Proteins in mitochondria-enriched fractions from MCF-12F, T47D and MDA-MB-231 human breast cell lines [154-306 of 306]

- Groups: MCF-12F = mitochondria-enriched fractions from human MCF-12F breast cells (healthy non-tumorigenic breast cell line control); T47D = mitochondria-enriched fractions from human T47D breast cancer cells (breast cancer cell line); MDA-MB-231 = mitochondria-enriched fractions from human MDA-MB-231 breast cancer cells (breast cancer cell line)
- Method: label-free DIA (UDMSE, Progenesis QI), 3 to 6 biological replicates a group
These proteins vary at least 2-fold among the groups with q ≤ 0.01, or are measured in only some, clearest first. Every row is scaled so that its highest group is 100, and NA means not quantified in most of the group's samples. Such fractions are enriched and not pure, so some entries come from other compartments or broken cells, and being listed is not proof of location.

gene	protein name	MCF-12F	T47D	MDA-MB-231
LAMP1	Lysosome-associated membrane glycoprotein 1	7	100	12
CORO1C	Coronin-1C	91	13	100
BRI3BP	BRI3-binding protein	22	14	100
SAGE1	Sarcoma antigen 1	20	100	13
TMED10	Transmembrane emp24 domain-containing protein 10	7	100	19
ATP2B4	Plasma membrane calcium-transporting ATPase 4	100	6	8
L1TD1	LINE-1 type transposase domain-containing protein 1	15	100	34
SLC25A22/SLC25A18	Mitochondrial glutamate carrier 1	100	11	7
GGCX	Vitamin K-dependent gamma-carboxylase	7	100	10
SPECC1L	Cytospin-A	100	9	18
SFI1	Protein SFI1 homolog	9	72	100
RUSC1	AP-4 complex accessory subunit RUSC1	45	8	100
GAPDH	Glyceraldehyde-3-phosphate dehydrogenase	20	26	100
DNAH14	Dynein axonemal heavy chain 14	36	8	100
CKAP2L	Cytoskeleton-associated protein 2-like	18	100	NA
SASH1	SAM and SH3 domain-containing protein 1	100	13	10
WFS1	Wolframin	9	100	19
HSPB1	Heat shock protein beta-1	15	100	19
LARP1B	La-related protein 1B	28	100	14
POTEJ/POTEI/POTEB3	POTE ankyrin domain family member J	100	11	13
COPB1	Coatomer subunit beta	9	100	82
PRORP	Mitochondrial ribonuclease P catalytic subunit	51	100	11
KPNB1	Importin subunit beta-1	16	65	100
GCC2	GRIP and coiled-coil domain-containing protein 2	100	78	8
EMP3	Epithelial membrane protein 3	100	9	25
MCF2L2	Probable guanine nucleotide exchange factor MCF2L2	13	100	17
PHB1	Prohibitin 1	63	21	100
DRC7	Dynein regulatory complex subunit 7	100	14	15
GTF3C4	General transcription factor 3C polypeptide 4	26	9	100
EEF1B2	Elongation factor 1-beta	20	28	100
POTEE	POTE ankyrin domain family member E	100	14	9
EEF1A1/EEF1A1P5	Elongation factor 1-alpha 1	16	39	100
H2AZ1/H2AZ2	Histone H2A.Z	10	100	64
DOT1L	Histone-lysine N-methyltransferase, H3 lysine-79 specific	10	100	61
MIA3	Transport and Golgi organization protein 1 homolog	57	21	100
ATP2A2	Sarcoplasmic/endoplasmic reticulum calcium ATPase 2	14	100	19
PSMD3	26S proteasome non-ATPase regulatory subunit 3	8	100	93
SRP72	Signal recognition particle subunit SRP72	12	100	85
CAND1	Cullin-associated NEDD8-dissociated protein 1	14	95	100
HSD17B1	17-beta-hydroxysteroid dehydrogenase type 1	NA	100	8
BZW2	eIF5-mimic protein 1	22	100	14
LCORL	Ligand-dependent nuclear receptor corepressor-like protein	100	15	87
TCERG1	Transcription elongation regulator 1	81	8	100
EEF1A2	Elongation factor 1-alpha 2	16	39	100
FMR1	Fragile X messenger ribonucleoprotein 1	100	9	69
NLRP2	NACHT, LRR and PYD domains-containing protein 2	37	10	100
SPG11	Spatacsin	38	9	100
ITGB1	Integrin beta-1	100	12	96
H2AC20/H2AC18/H2AC11/…	Histone H2A type 2-C	12	88	100
EIF4B	Eukaryotic translation initiation factor 4B	13	100	61
CASZ1	Zinc finger protein castor homolog 1	31	16	100
HECW2	E3 ubiquitin-protein ligase HECW2	14	100	10
CTNNA1	Catenin alpha-1	48	100	21
ZSWIM8	Zinc finger SWIM domain-containing protein 8	42	16	100
RCC2	Protein RCC2	96	15	100
CCDC39	Coiled-coil domain-containing protein 39	42	100	11
DNM1	Dynamin-1	19	11	100
MVP	Major vault protein	100	77	20
VASP	Vasodilator-stimulated phosphoprotein	100	11	62
SNX6	Sorting nexin-6	26	100	14
WIPI2	WD repeat domain phosphoinositide-interacting protein 2	15	37	100
VPS13D	Intermembrane lipid transfer protein VPS13D	66	24	100
UBA1	Ubiquitin-like modifier-activating enzyme 1	14	100	26
IQSEC2	IQ motif and SEC7 domain-containing protein 2	65	100	15
RPS6KA6	Ribosomal protein S6 kinase alpha-6	92	16	100
EIF4A1	Eukaryotic initiation factor 4A-I	15	35	100
FASN	Fatty acid synthase	14	100	36
H2BK1	Histone H2B type 2-K1	34	100	28
FAT2	Protocadherin Fat 2	100	20	13
DDX20	Probable ATP-dependent RNA helicase DDX20	65	100	13
MRPL39	Large ribosomal subunit protein mL39	100	12	23
TMED3	Transmembrane emp24 domain-containing protein 3	22	100	44
F8	Coagulation factor VIII	15	100	88
TMED4	Transmembrane emp24 domain-containing protein 4	15	100	23
SCN2A	Sodium channel protein type 2 subunit alpha	45	100	20
CAPZA1	F-actin-capping protein subunit alpha-1	100	17	30
TACC3	Transforming acidic coiled-coil-containing protein 3	15	98	100
MYH14	Myosin-14	100	29	98
MYO9A	Unconventional myosin-IXa	18	100	84
ERLIN2	Erlin-2	21	100	32
HMGN2	Non-histone chromosomal protein HMG-17	15	68	100
HSPE1	10 kDa heat shock protein, mitochondrial	100	21	36
CALM3/CALM1/CALM2	Calmodulin-3	100	14	21
ACTC1/ACTA2/ACTG2/…	Actin, alpha cardiac muscle 1	100	18	16
GRIPAP1	GRIP1-associated protein 1	22	15	100
MYH16	Putative uncharacterized protein MYH16	21	100	67
HSD17B10	3-hydroxyacyl-CoA dehydrogenase type-2	20	100	30
CTNND1	Catenin delta-1	20	100	15
HMGB2	High mobility group protein B2	16	41	100
JMJD1C	Probable JmjC domain-containing histone demethylation protein 2C	16	100	30
BANF1/TEX30	Barrier-to-autointegration factor	19	90	100
TUBB/TUBB1	Tubulin beta chain	21	93	100
IARS1	Isoleucine--tRNA ligase, cytoplasmic	22	100	23
VDAC1	Non-selective voltage-gated ion channel VDAC1	100	33	78
AP2B1	AP-2 complex subunit beta	100	18	59
TICRR	Treslin	27	53	100
FCHO1	F-BAR domain only protein 1	18	100	46
NDUFA9	NADH dehydrogenase [ubiquinone] 1 alpha subcomplex subunit 9, mitochondrial	100	22	74
DNAH1	Dynein axonemal heavy chain 1	100	19	86
FAM83H	Protein FAM83H	100	21	21
MRPS25	Small ribosomal subunit protein mS25	21	48	100
SP100	Nuclear autoantigen Sp-100	100	23	92
WWC1	Protein KIBRA	30	20	100
SKOR1	SKI family transcriptional corepressor 1	23	100	54
H4C1	Histone H4	20	90	100
TUBA1A	Tubulin alpha-1A chain	24	91	100
IDH2	Isocitrate dehydrogenase [NADP], mitochondrial	32	100	32
DNAH12	Dynein axonemal heavy chain 12	22	72	100
VAPA	Vesicle-associated membrane protein-associated protein A	26	100	73
SPTBN2	Spectrin beta chain, non-erythrocytic 2	24	100	43
STOML2	Stomatin-like protein 2, mitochondrial	100	33	60
EEF1D	Elongation factor 1-delta	24	43	100
STIM2	Stromal interaction molecule 2	NA	100	35
CAV1/CAV3	Caveolin-1	100	29	85
TRIO	Triple functional domain protein	70	23	100
HADHA	Trifunctional enzyme subunit alpha, mitochondrial	100	50	32
MACROH2A1	Core histone macro-H2A.1	25	100	71
TRRAP	Transformation/transcription domain-associated protein	26	27	100
TFRC/TFR2	Transferrin receptor protein 1	35	100	39
MCTP2	Multiple C2 and transmembrane domain-containing protein 2	55	25	100
KIF1A	Kinesin-like protein KIF1A	100	31	30
SPTBN5	Spectrin beta chain, non-erythrocytic 5	25	100	30
SFXN1	Sideroflexin-1	100	39	99
GPX1	Glutathione peroxidase 1	100	26	31
ANK3	Ankyrin-3	25	59	100
RTN3	Reticulon-3	28	100	45
CCDC171	Coiled-coil domain-containing protein 171	100	26	52
TUBA3E	Tubulin alpha-3E chain	27	75	100
B2M	Beta-2-microglobulin	59	33	100
MTCL2	Microtubule cross-linking factor 2	28	100	46
NDUFA5	NADH dehydrogenase [ubiquinone] 1 alpha subcomplex subunit 5	100	29	42
SQOR	Sulfide:quinone oxidoreductase, mitochondrial	100	28	40
STT3A	Dolichyl-diphosphooligosaccharide--protein glycosyltransferase subunit STT3A	34	100	35
HSPD1	60 kDa heat shock protein, mitochondrial	100	34	39
CD44	CD44 antigen	100	31	62
S100A10	Protein S100-A10	100	40	97
ACTBL2	Beta-actin-like protein 2	100	53	32
KRT18/OTOA	Keratin, type I cytoskeletal 18	35	100	47
SLC25A3	Solute carrier family 25 member 3	41	74	100
PPIB	Peptidyl-prolyl cis-trans isomerase B	49	100	38
ATL3	Atlastin-3	39	100	94
ANXA2/ANXA2P2	Annexin A2	76	41	100
RPN1	Dolichyl-diphosphooligosaccharide--protein glycosyltransferase subunit 1	38	100	38
MTCH2	Mitochondrial carrier homolog 2	94	100	39
TKT	Transketolase	100	39	77
EHD2	EH domain-containing protein 2	37	76	100
SEPTIN2	Septin-2	51	41	100
UTRN	Utrophin	39	87	100
HMGB3	High mobility group protein B3	38	100	72
COL6A5	Collagen alpha-5(VI) chain	56	43	100
MYL12B/MYL12A	Myosin regulatory light chain 12B	100	46	94
SDHA	Succinate dehydrogenase [ubiquinone] flavoprotein subunit, mitochondrial	100	47	83
MEFV	Pyrin	48	100	59